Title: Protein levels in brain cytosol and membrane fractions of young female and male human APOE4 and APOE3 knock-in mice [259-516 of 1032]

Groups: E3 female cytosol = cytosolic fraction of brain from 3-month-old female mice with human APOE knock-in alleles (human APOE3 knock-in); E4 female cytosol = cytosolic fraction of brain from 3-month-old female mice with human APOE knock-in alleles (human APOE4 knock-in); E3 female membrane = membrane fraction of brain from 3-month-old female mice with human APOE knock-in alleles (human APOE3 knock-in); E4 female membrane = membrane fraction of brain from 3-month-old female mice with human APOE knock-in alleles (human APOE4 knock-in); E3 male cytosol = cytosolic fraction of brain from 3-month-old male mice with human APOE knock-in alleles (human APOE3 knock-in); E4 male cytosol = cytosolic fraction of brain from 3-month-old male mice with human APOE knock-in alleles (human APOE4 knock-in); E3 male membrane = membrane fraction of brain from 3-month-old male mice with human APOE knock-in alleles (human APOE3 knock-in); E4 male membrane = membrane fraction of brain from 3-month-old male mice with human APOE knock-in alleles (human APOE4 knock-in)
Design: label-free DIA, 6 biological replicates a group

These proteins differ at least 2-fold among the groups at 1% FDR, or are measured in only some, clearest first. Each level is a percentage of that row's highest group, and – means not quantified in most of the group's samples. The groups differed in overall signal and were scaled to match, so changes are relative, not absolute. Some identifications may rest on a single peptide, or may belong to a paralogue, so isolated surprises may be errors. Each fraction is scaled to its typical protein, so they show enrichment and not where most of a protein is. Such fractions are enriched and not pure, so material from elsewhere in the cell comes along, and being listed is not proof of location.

symbol,protein_id,protein,E3 female cytosol,E4 female cytosol,E3 female membrane,E4 female membrane,E3 male cytosol,E4 male cytosol,E3 male membrane,E4 male membrane
Dtna,Q9D2N4,Dystrobrevin alpha,24,22,45,46,23,22,100,100
Hba,P01942,Hemoglobin subunit alpha,100,65,16,9,98,91,11,12
Txn,P10639,Thioredoxin,94,98,20,19,100,100,23,21
Psmb6,Q60692,Proteasome subunit beta type-6,53,54,12,13,94,100,25,22
Dars1,Q922B2,"Aspartate--tRNA ligase, cytoplasmic",86,93,26,26,96,100,23,25
Nsfl1c,Q9CZ44,NSFL1 cofactor p47,100,89,28,29,92,94,23,23
Ppm1e,Q80TL0,Protein phosphatase 1E,100,95,14,16,68,72,24,24
Ncam2,O35136,Neural cell adhesion molecule 2,17,14,98,100,14,15,89,85
Atp12a,Q9Z1W8,Potassium-transporting ATPase alpha chain 2,18,11,92,99,8,7,94,100
Vsnl1,P62761,Visinin-like protein 1,17,17,100,98,20,18,60,58
Rars1,Q9D0I9,"Arginine--tRNA ligase, cytoplasmic",90,92,26,26,95,100,24,25
Dpp6,Q9Z218,A-type potassium channel modulatory protein DPP6,25,16,95,100,14,11,87,88
Fgf1,P61148,Fibroblast growth factor 1,75,80,34,34,96,100,17,17
Acot7,Q91V12,Cytosolic acyl coenzyme A thioester hydrolase,62,67,20,19,91,100,15,16
Dlat,Q8BMF4,"Dihydrolipoyllysine-residue acetyltransferase component of pyruvate dehydrogenase complex, mitochondrial",33,32,97,100,23,23,97,99
Psma5,Q9Z2U1,Proteasome subunit alpha type-5,92,91,25,26,100,91,29,28
Rhog,P84096,Rho-related GTP-binding protein RhoG,18,14,97,100,14,16,69,63
Gps1,Q99LD4,COP9 signalosome complex subunit 1,79,82,26,31,100,97,21,21
Atl2,Q6PA06,Atlastin-2,33,32,98,100,24,23,87,86
Clip1,Q922J3,CAP-Gly domain-containing linker protein 1,100,95,18,17,100,94,37,40
Ube2v2,Q9D2M8,Ubiquitin-conjugating enzyme E2 variant 2,63,67,18,20,100,97,18,18
Pfkl,P12382,"ATP-dependent 6-phosphofructokinase, liver type",100,99,22,23,84,91,22,24
Dlst,Q9D2G2,"Dihydrolipoyllysine-residue succinyltransferase component of 2-oxoglutarate dehydrogenase complex, mitochondrial",25,25,100,98,24,24,89,85
Pitpna,P53810,Phosphatidylinositol transfer protein alpha isoform,73,77,25,25,100,97,26,27
Dhx9,O70133,ATP-dependent RNA helicase A,28,30,100,87,12,13,96,94
Slc7a14,Q8BXR1,Solute carrier family 7 member 14,22,17,99,100,26,19,74,74
Gsr,P47791,"Glutathione reductase, mitochondrial",71,72,23,23,100,96,19,19
Pgam1,Q9DBJ1,Phosphoglycerate mutase 1,93,100,20,22,92,97,20,18
Psmd12,Q9D8W5,26S proteasome non-ATPase regulatory subunit 12,90,88,26,27,100,99,38,41
Acly,Q91V92,ATP-citrate synthase,97,100,26,26,98,98,27,28
Pde10a,Q8CA95,"cAMP and cAMP-inhibited cGMP 3',5'-cyclic phosphodiesterase 10A",30,26,80,85,18,15,99,100
Slc6a1,P31648,Sodium- and chloride-dependent GABA transporter 1,11,6,96,100,10,7,91,98
Hspa4,Q61316,Heat shock 70 kDa protein 4,100,99,25,26,78,77,29,30
Pitpnm2,Q6ZPQ6,Membrane-associated phosphatidylinositol transfer protein 2,33,30,97,100,22,21,83,82
Srsf3,P84104,Serine/arginine-rich splicing factor 3,26,26,100,94,18,20,97,94
Nefh,P19246,Neurofilament heavy polypeptide,10,9,100,87,14,14,90,86
Cul1,Q9WTX6,Cullin-1,86,87,37,37,100,99,16,15
Paics,Q9DCL9,Bifunctional phosphoribosylaminoimidazole carboxylase/phosphoribosylaminoimidazole succinocarboxamide synthetase,68,72,25,28,95,100,21,22
Gap43,P06837,Neuromodulin,11,11,57,57,25,25,94,100
Psmb5,O55234,Proteasome subunit beta type-5,75,79,19,19,98,100,31,32
Rala,P63321,Ras-related protein Ral-A,16,17,100,99,27,24,72,66
Hbb-b1,P02088,Hemoglobin subunit beta-1,83,54,12,10,100,96,12,11
Ddx17,Q501J6,Probable ATP-dependent RNA helicase DDX17,7,7,43,42,22,25,100,98
Ncam1,P13595,Neural cell adhesion molecule 1,21,22,99,100,19,18,74,72
Omg,Q63912,Oligodendrocyte-myelin glycoprotein,26,25,99,100,24,25,95,88
Psmc2,P46471,26S proteasome regulatory subunit 7,90,93,28,29,99,100,25,25
Prxl2a,Q9CYH2,Peroxiredoxin-like 2A,32,29,100,98,27,23,82,80
Psmc6,P62334,26S proteasome regulatory subunit 10B,100,100,31,30,87,90,22,25
Nme1,P15532,Nucleoside diphosphate kinase A,51,53,18,17,99,100,13,14
Glod4,Q9CPV4,Glyoxalase domain-containing protein 4,92,96,30,31,94,100,27,28
Ggt7,Q99JP7,Glutathione hydrolase 7,31,26,97,100,23,20,83,79
Pdhx,Q8BKZ9,"Pyruvate dehydrogenase protein X component, mitochondrial",25,25,99,100,27,28,62,60
Tppp3,Q9CRB6,Tubulin polymerization-promoting protein family member 3,97,100,34,33,88,93,22,24
Slc27a4,Q91VE0,Long-chain fatty acid transport protein 4,36,35,96,99,26,23,96,100
Pygm,Q9WUB3,"Glycogen phosphorylase, muscle form",36,41,8,9,100,100,17,18
Eef1b,O70251,Elongation factor 1-beta,65,64,36,39,95,100,25,25
Gsta4,P24472,Glutathione S-transferase A4,77,80,14,14,100,99,14,13
Hspa4l,P48722,Heat shock 70 kDa protein 4L,93,95,37,39,100,99,28,28
Cyrib,Q921M7,CYFIP-related Rac1 interactor B,85,91,25,24,97,100,22,22
Ddx5,Q61656,Probable ATP-dependent RNA helicase DDX5,31,26,92,100,11,12,59,64
Hpca,P84075,Neuron-specific calcium-binding protein hippocalcin,33,35,100,100,29,26,93,91
Pgp,Q8CHP8,Glycerol-3-phosphate phosphatase,38,38,7,7,95,100,13,12
Stx12,Q9ER00,Syntaxin-12,29,22,92,100,14,13,78,84
Rap1gap2,Q5SVL6,Rap1 GTPase-activating protein 2,99,100,21,21,80,80,20,21
Mthfd1,Q922D8,"C-1-tetrahydrofolate synthase, cytoplasmic",56,57,18,18,100,99,28,29
Psma2,P49722,Proteasome subunit alpha type-2,87,100,20,20,89,87,22,24
Sv2b,Q8BG39,Synaptic vesicle glycoprotein 2B,20,16,90,100,20,17,83,85
Calb1,P12658,Calbindin,100,93,36,36,95,96,26,25
Stip1,Q60864,Stress-induced-phosphoprotein 1,93,100,36,38,93,97,28,29
Eef2,P58252,Elongation factor 2,96,100,28,26,94,92,31,32
Eprs1,Q8CGC7,Bifunctional glutamate/proline--tRNA ligase,97,100,26,25,67,66,19,19
Lasp1,Q61792,LIM and SH3 domain protein 1,98,96,29,32,99,100,32,30
Inpp1,P49442,Inositol polyphosphate 1-phosphatase,94,100,21,21,86,87,15,14
Psmd13,Q9WVJ2,26S proteasome non-ATPase regulatory subunit 13,86,92,19,20,100,97,22,21
Chmp6,P0C0A3,Charged multivesicular body protein 6,12,11,93,100,12,11,67,69
Nrxn1,Q9CS84,Neurexin-1,26,24,95,100,29,28,97,98
Hsph1,Q61699,Heat shock protein 105 kDa,84,82,35,37,100,99,26,27
Decr1,Q9CQ62,"2,4-dienoyl-CoA reductase [(3E)-enoyl-CoA-producing], mitochondrial",35,28,95,91,21,18,100,98
Ahcyl2,Q68FL4,Putative adenosylhomocysteinase 3,20,16,42,41,100,99,35,37
Taldo1,Q93092,Transaldolase,85,91,16,18,94,100,31,29
Nptn,P97300,Neuroplastin,26,19,96,100,9,6,86,89
Serpinb1a,Q9D154,Leukocyte elastase inhibitor A,99,100,18,18,59,62,22,24
Pgm2l1,Q8CAA7,"Glucose 1,6-bisphosphate synthase",97,100,19,21,90,90,25,25
Cops4,O88544,COP9 signalosome complex subunit 4,77,77,41,41,91,100,17,16
Psmb4,P99026,Proteasome subunit beta type-4,80,84,28,30,100,98,20,20
Scamp5,Q9JKD3,Secretory carrier-associated membrane protein 5,29,25,71,78,15,12,95,100
Lars1,Q8BMJ2,"Leucine--tRNA ligase, cytoplasmic",84,86,35,36,100,100,26,25
Hpcal1,P62748,Hippocalcin-like protein 1,23,23,99,100,28,26,61,62
Add2,Q9QYB8,Beta-adducin,26,24,95,100,28,25,65,67
Sccpdh,Q8R127,Saccharopine dehydrogenase-like oxidoreductase,9,8,100,94,18,19,98,98
Pip4k2c,Q91XU3,Phosphatidylinositol 5-phosphate 4-kinase type-2 gamma,92,100,12,13,56,54,14,17
St13,Q99L47,Hsc70-interacting protein,100,94,31,33,100,95,26,26
Atp8a1,P70704,Phospholipid-transporting ATPase IA,30,24,74,72,24,20,100,100
Aars1,Q8BGQ7,"Alanine--tRNA ligase, cytoplasmic",71,78,22,22,98,100,18,18
Rpn1,Q91YQ5,Dolichyl-diphosphooligosaccharide--protein glycosyltransferase subunit 1,32,28,86,86,17,17,99,100
Glul,P15105,Glutamine synthetase,82,100,26,26,78,79,35,36
Atp2b1,G5E829,Plasma membrane calcium-transporting ATPase 1,15,12,95,97,19,11,100,98
Srr,Q9QZX7,Serine racemase,92,100,27,26,96,94,24,24
Qdpr,Q8BVI4,Dihydropteridine reductase,100,100,31,29,96,99,27,26
Snca,O55042,Alpha-synuclein,100,96,24,23,83,84,24,22
Cops8,Q8VBV7,COP9 signalosome complex subunit 8,72,72,23,25,99,100,27,27
Hsp90ab1,P11499,Heat shock protein HSP 90-beta,74,83,32,33,100,98,29,28
Dlg3,P70175,Disks large homolog 3,32,31,98,100,27,27,92,91
Ina,P46660,Alpha-internexin,13,13,86,82,12,14,100,96
Rbm14,Q8C2Q3,RNA-binding protein 14,26,24,71,76,24,26,100,94
Palm,Q9Z0P4,Paralemmin-1,24,14,83,96,18,16,100,98
Mgll,O35678,Monoglyceride lipase,34,35,86,91,24,23,96,100
Cops3,O88543,COP9 signalosome complex subunit 3,99,100,27,29,75,79,26,28
Bcat1,P24288,"Branched-chain-amino-acid aminotransferase, cytosolic",97,94,47,48,94,100,28,28
Itpa,Q9D892,Inosine triphosphate pyrophosphatase,86,100,25,24,94,97,26,24
Ppp1r9b,Q6R891,Neurabin-2,37,29,95,100,22,19,73,71
Ncs1,Q8BNY6,Neuronal calcium sensor 1,35,32,100,96,28,26,84,80
Clasp1,Q80TV8,CLIP-associating protein 1,14,13,80,81,29,29,99,100
Ptprn2,P80560,Receptor-type tyrosine-protein phosphatase N2,38,32,93,92,19,20,92,100
Aldh18a1,Q9Z110,Delta-1-pyrroline-5-carboxylate synthase,44,41,98,100,26,26,79,80
Grhpr,Q91Z53,Glyoxylate reductase/hydroxypyruvate reductase,95,99,31,32,95,100,18,19
Tst,P52196,Thiosulfate sulfurtransferase,88,92,34,34,97,100,30,30
Macf1,Q9QXZ0,"Microtubule-actin cross-linking factor 1, isoforms 1/2/3/4",100,90,55,57,19,19,51,53
Cds2,Q99L43,Phosphatidate cytidylyltransferase 2,23,19,100,100,19,19,59,57
Gapdh,P16858,Glyceraldehyde-3-phosphate dehydrogenase,66,74,19,20,100,98,21,21
Mal2,Q8BI08,Protein MAL2,37,27,99,100,18,16,88,86
Pafah1b1,P63005,Platelet-activating factor acetylhydrolase IB subunit beta,91,98,32,33,100,100,27,27
Mlf2,Q99KX1,Myeloid leukemia factor 2,38,33,96,96,26,23,100,98
Pclo,Q9QYX7,Protein piccolo,5,3,22,22,15,16,97,100
Map2k1,P31938,Dual specificity mitogen-activated protein kinase kinase 1,67,70,33,35,100,95,25,25
Dbi,P31786,Acyl-CoA-binding protein,60,59,11,12,83,100,17,16
Psat1,Q99K85,Phosphoserine aminotransferase,62,67,17,17,100,97,25,25
Vcp,Q01853,Transitional endoplasmic reticulum ATPase,92,100,32,33,90,90,80,83
Alb,P07724,Albumin,100,50,7,7,65,53,16,16
Elavl1,P70372,ELAV-like protein 1,26,24,98,100,24,26,88,89
Eif3c,Q8R1B4,Eukaryotic translation initiation factor 3 subunit C,99,100,25,22,56,56,31,31
Septin4,P28661,Septin-4,20,19,80,82,23,23,96,100
Ppfia2,Q8BSS9,Liprin-alpha-2,33,31,95,100,30,30,84,81
Psmc5,P62196,26S proteasome regulatory subunit 8,91,100,34,36,99,99,28,28
Naxe,Q8K4Z3,NAD(P)H-hydrate epimerase,96,100,30,33,68,75,28,30
Apmap,Q9D7N9,Adipocyte plasma membrane-associated protein,31,29,98,100,22,20,69,71
Napb,P28663,Beta-soluble NSF attachment protein,28,23,79,80,20,17,100,99
Akr7a2,Q8CG76,Aflatoxin B1 aldehyde reductase member 2,86,86,31,33,93,100,35,32
Nefm,P08553,Neurofilament medium polypeptide,16,15,100,96,12,14,88,86
Fasn,P19096,Fatty acid synthase,90,98,33,34,100,97,30,31
Ftl1,P29391,Ferritin light chain 1,77,72,22,21,100,100,28,27
Eif3b,Q8JZQ9,Eukaryotic translation initiation factor 3 subunit B,93,100,34,33,97,93,37,41
Ywhae,P62259,14-3-3 protein epsilon,89,95,33,34,92,100,30,30
Add3,Q9QYB5,Gamma-adducin,25,23,100,99,30,27,89,87
Tmed10,Q9D1D4,Transmembrane emp24 domain-containing protein 10,39,38,93,98,26,25,100,100
Pip5k1c,O70161,Phosphatidylinositol 4-phosphate 5-kinase type-1 gamma,98,100,32,34,98,99,35,36
Gdi2,Q61598,Rab GDP dissociation inhibitor beta,71,78,24,24,96,100,27,27
Erlin2,Q8BFZ9,Erlin-2,39,33,100,99,29,27,79,80
Psmd3,P14685,26S proteasome non-ATPase regulatory subunit 3,76,81,20,20,99,100,24,24
Psmc3,O88685,26S proteasome regulatory subunit 6A,98,100,40,42,95,98,33,34
Pfkp,Q9WUA3,"ATP-dependent 6-phosphofructokinase, platelet type",93,100,27,28,80,79,26,29
Gnaz,O70443,Guanine nucleotide-binding protein G(z) subunit alpha,15,13,58,57,11,11,96,100
Ckmt1,P30275,"Creatine kinase U-type, mitochondrial",25,22,100,96,29,30,85,85
Cfl1,P18760,Cofilin-1,98,100,22,23,70,64,22,22
Nceh1,Q8BLF1,Neutral cholesterol ester hydrolase 1,46,40,100,100,33,28,92,92
Reep2,Q8VCD6,Receptor expression-enhancing protein 2,23,20,100,94,29,28,89,89
Plpbp,Q9Z2Y8,Pyridoxal phosphate homeostasis protein,99,100,36,35,71,71,25,23
Canx,P35564,Calnexin,40,33,98,100,29,25,98,91
Nefl,P08551,Neurofilament light polypeptide,15,16,100,95,11,12,95,95
Myh10,Q61879,Myosin-10,35,37,100,96,30,29,89,87
Sugt1,Q9CX34,Protein SGT1 homolog,87,100,25,28,92,95,32,30
Pmm1,O35621,Phosphomannomutase 1,77,81,24,24,94,100,31,31
Pde1a,Q61481,"Dual specificity calcium/calmodulin-dependent 3',5'-cyclic nucleotide phosphodiesterase 1A",100,95,32,36,98,99,14,14
Pi4ka,E9Q3L2,Phosphatidylinositol 4-kinase alpha,23,18,99,100,20,19,81,82
Rap2a,Q80ZJ1,Ras-related protein Rap-2a,35,41,99,100,14,9,87,87
Gdap1l1,Q8VE33,Ganglioside-induced differentiation-associated protein 1-like 1,31,29,100,100,30,30,83,81
Me1,P06801,NADP-dependent malic enzyme,95,100,35,33,79,83,18,18
Nudc,O35685,Nuclear migration protein nudC,100,93,22,25,80,80,42,42
Hmgb1,P63158,High mobility group protein B1,89,92,29,30,100,97,27,26
Myo18a,Q9JMH9,Unconventional myosin-XVIIIa,24,22,82,80,16,16,98,100
Acaa1a,Q921H8,"3-ketoacyl-CoA thiolase A, peroxisomal",42,39,95,100,29,28,97,94
Pea15,Q62048,Astrocytic phosphoprotein PEA-15,89,92,21,18,92,100,25,25
Ddx3x,Q62167,ATP-dependent RNA helicase DDX3X,40,39,100,97,27,29,88,82
Eml2,Q7TNG5,Echinoderm microtubule-associated protein-like 2,56,60,30,30,100,97,37,39
Tufm,Q8BFR5,"Elongation factor Tu, mitochondrial",37,36,100,99,27,29,92,94
Timm44,O35857,Mitochondrial import inner membrane translocase subunit TIM44,30,27,94,100,29,33,83,81
Cops7a,Q9CZ04,COP9 signalosome complex subunit 7a,85,97,39,43,96,100,28,28
Lap3,Q9CPY7,Cytosol aminopeptidase,87,91,35,35,100,91,43,45
Cntn1,P12960,Contactin-1,27,26,100,100,27,28,76,76
Tpt1,P63028,Translationally-controlled tumor protein,95,100,28,28,89,91,27,26
Gars1,Q9CZD3,Glycine--tRNA ligase,61,66,25,25,95,100,19,19
Stx7,O70439,Syntaxin-7,34,28,99,100,31,27,94,96
Stmn1,P54227,Stathmin,83,87,20,21,89,100,20,20
Map7,O88735,Ensconsin,44,43,99,100,38,33,20,23
Snrpd3,P62320,Small nuclear ribonucleoprotein Sm D3,25,27,100,97,25,26,63,62
Abhd12,Q99LR1,Lysophosphatidylserine lipase ABHD12,27,25,95,94,29,26,98,100
C2cd2l,Q80X80,Phospholipid transfer protein C2CD2L,44,33,100,100,27,23,71,71
Naca,P70670,"Nascent polypeptide-associated complex subunit alpha, muscle-specific form",94,98,38,36,99,100,34,33
Rab35,Q6PHN9,Ras-related protein Rab-35,34,36,86,85,23,22,98,100
Gnb2,P62880,Guanine nucleotide-binding protein G(I)/G(S)/G(T) subunit beta-2,100,100,7,7,65,60,11,9
Tardbp,Q921F2,TAR DNA-binding protein 43,17,21,87,74,21,21,100,100
Usp5,P56399,Ubiquitin carboxyl-terminal hydrolase 5,67,71,20,19,99,100,19,20
Phgdh,Q61753,D-3-phosphoglycerate dehydrogenase,86,88,41,42,96,100,36,36
Wasf1,Q8R5H6,Actin-binding protein WASF1,42,39,99,100,33,30,84,83
Arfip2,Q8K221,Arfaptin-2,98,100,78,83,88,93,24,22
Vamp1,Q62442,Vesicle-associated membrane protein 1,33,23,82,78,23,19,98,100
Eef1a1,P10126,Elongation factor 1-alpha 1,94,100,18,17,55,56,14,14
Prrt2,E9PUL5,Proline-rich transmembrane protein 2,29,27,84,89,14,13,100,93
Kif21a,Q9QXL2,Kinesin-like protein KIF21A,71,68,22,24,100,100,17,19
Ank2,Q8C8R3,Ankyrin-2,39,36,95,95,31,28,100,99
Capn2,O08529,Calpain-2 catalytic subunit,72,77,31,32,97,100,34,34
Bpnt1,Q9Z0S1,"3'(2'),5'-bisphosphate nucleotidase 1",64,78,25,25,95,100,21,21
Rap1gap,A2ALS5,Rap1 GTPase-activating protein 1,92,99,34,34,100,100,28,27
Tecr,Q9CY27,Very-long-chain enoyl-CoA reductase,33,28,88,84,25,27,96,100
Stx1a,O35526,Syntaxin-1A,30,16,78,81,20,15,100,96
C1qbp,O35658,"Complement component 1 Q subcomponent-binding protein, mitochondrial",33,35,93,100,27,28,79,85
Syt1,P46096,Synaptotagmin-1,35,29,99,98,25,21,97,100
Ppid,Q9CR16,Peptidyl-prolyl cis-trans isomerase D,83,94,32,35,98,100,25,26
Pdhb,Q9D051,"Pyruvate dehydrogenase E1 component subunit beta, mitochondrial",33,32,93,86,32,33,100,94
Tubb2a,Q7TMM9,Tubulin beta-2A chain,88,100,38,38,56,53,32,34
Sgta,Q8BJU0,Small glutamine-rich tetratricopeptide repeat-containing protein alpha,82,86,28,26,100,99,25,23
Uba2,Q9Z1F9,SUMO-activating enzyme subunit 2,79,88,30,32,100,100,21,20
Psmd11,Q8BG32,26S proteasome non-ATPase regulatory subunit 11,100,94,30,32,74,74,20,19
Aldh1a1,P24549,Aldehyde dehydrogenase 1A1,93,100,25,25,91,91,26,24
Ywhaq,P68254,14-3-3 protein theta,56,59,24,23,86,100,53,52
Dnajc5,P60904,DnaJ homolog subfamily C member 5,33,28,97,100,23,18,65,65
Dpysl3,Q62188,Dihydropyrimidinase-related protein 3,81,84,21,22,100,100,30,33
Diras2,Q5PR73,GTP-binding protein Di-Ras2,90,88,38,36,100,100,31,31
Napg,Q9CWZ7,Gamma-soluble NSF attachment protein,31,29,91,100,43,40,76,76
Crtc1,Q68ED7,CREB-regulated transcription coactivator 1,56,50,21,21,100,96,17,21
Ilf3,Q9Z1X4,Interleukin enhancer-binding factor 3,17,17,100,91,19,21,60,59
Pfdn2,O70591,Prefoldin subunit 2,41,48,90,100,58,58,21,21
Dynll2,Q9D0M5,"Dynein light chain 2, cytoplasmic",19,21,100,98,31,39,99,95
Hnrnpa0,Q9CX86,Heterogeneous nuclear ribonucleoprotein A0,43,47,81,79,26,29,99,100
Cse1l,Q9ERK4,Exportin-2,90,86,44,52,98,100,19,15
Cand1,Q6ZQ38,Cullin-associated NEDD8-dissociated protein 1,95,100,27,29,58,60,29,28
Cyria,Q8BHZ0,CYFIP-related Rac1 interactor A,50,47,11,12,99,100,30,26
Gstz1,Q9WVL0,Maleylacetoacetate isomerase,95,100,47,46,90,92,34,32
Acsf2,Q8VCW8,"Medium-chain acyl-CoA ligase ACSF2, mitochondrial",82,88,41,39,98,100,29,30
Rgs6,Q9Z2H2,Regulator of G-protein signaling 6,100,98,42,44,90,86,30,33
Prkcb,P68404,Protein kinase C beta type,25,22,67,68,21,19,100,93
Myl6,Q60605,Myosin light polypeptide 6,31,31,100,93,34,33,87,88
Cadps,Q80TJ1,Calcium-dependent secretion activator 1,98,100,39,40,96,97,34,34
Acot11,Q8VHQ9,Acyl-coenzyme A thioesterase 11,34,33,100,98,18,21,76,73
Sv2a,Q9JIS5,Synaptic vesicle glycoprotein 2A,38,31,91,92,28,23,100,99
Syt2,P46097,Synaptotagmin-2,26,19,87,89,22,18,100,95
Atcay,Q8BHE3,Caytaxin,92,100,36,37,85,86,25,22
Psmc1,P62192,26S proteasome regulatory subunit 4,44,42,16,16,99,100,11,11
Wipf3,P0C7L0,WAS/WASL-interacting protein family member 3,80,100,16,15,75,77,34,36
Acsl6,Q91WC3,Long-chain-fatty-acid--CoA ligase 6,31,29,100,100,28,25,89,88
Psmd7,P26516,26S proteasome non-ATPase regulatory subunit 7,94,100,31,33,80,80,19,22
Ube2n,P61089,Ubiquitin-conjugating enzyme E2 N,84,88,30,33,96,100,35,33
Grb2,Q60631,Growth factor receptor-bound protein 2,94,100,37,36,80,78,55,57
Ncdn,Q9Z0E0,Neurochondrin,95,92,33,35,97,100,29,30
Hsd17b11,Q9EQ06,Estradiol 17-beta-dehydrogenase 11,42,36,100,98,27,26,85,89
Atl1,Q8BH66,Atlastin-1,45,46,92,94,35,32,97,100
Idh3g,P70404,"Isocitrate dehydrogenase [NAD] subunit gamma 1, mitochondrial",37,39,95,100,31,29,91,88
Mecr,Q9DCS3,"Enoyl-[acyl-carrier-protein] reductase, mitochondrial",35,42,44,51,24,22,96,100
Hsd17b4,P51660,Peroxisomal multifunctional enzyme type 2,33,33,84,83,28,26,96,100
Rab18,P35293,Ras-related protein Rab-18,39,37,96,100,42,41,100,97
Ddb1,Q3U1J4,DNA damage-binding protein 1,53,60,100,98,95,91,25,26
Rtn3,Q9ES97,Reticulon-3,28,26,100,100,46,43,88,89
Pdk3,Q922H2,"[Pyruvate dehydrogenase (acetyl-transferring)] kinase isozyme 3, mitochondrial",46,43,100,99,30,33,91,89
Ogdh,Q60597,2-oxoglutarate dehydrogenase complex component E1,31,30,100,98,33,32,69,68
Impact,O55091,Protein IMPACT,94,95,23,25,100,99,51,52
Ywhag,P61982,14-3-3 protein gamma,76,83,30,30,81,100,21,17
Ralgapb,Q8BQZ4,Ral GTPase-activating protein subunit beta,57,54,95,96,24,19,93,100
Add1,Q9QYC0,Alpha-adducin,36,35,98,100,37,33,88,88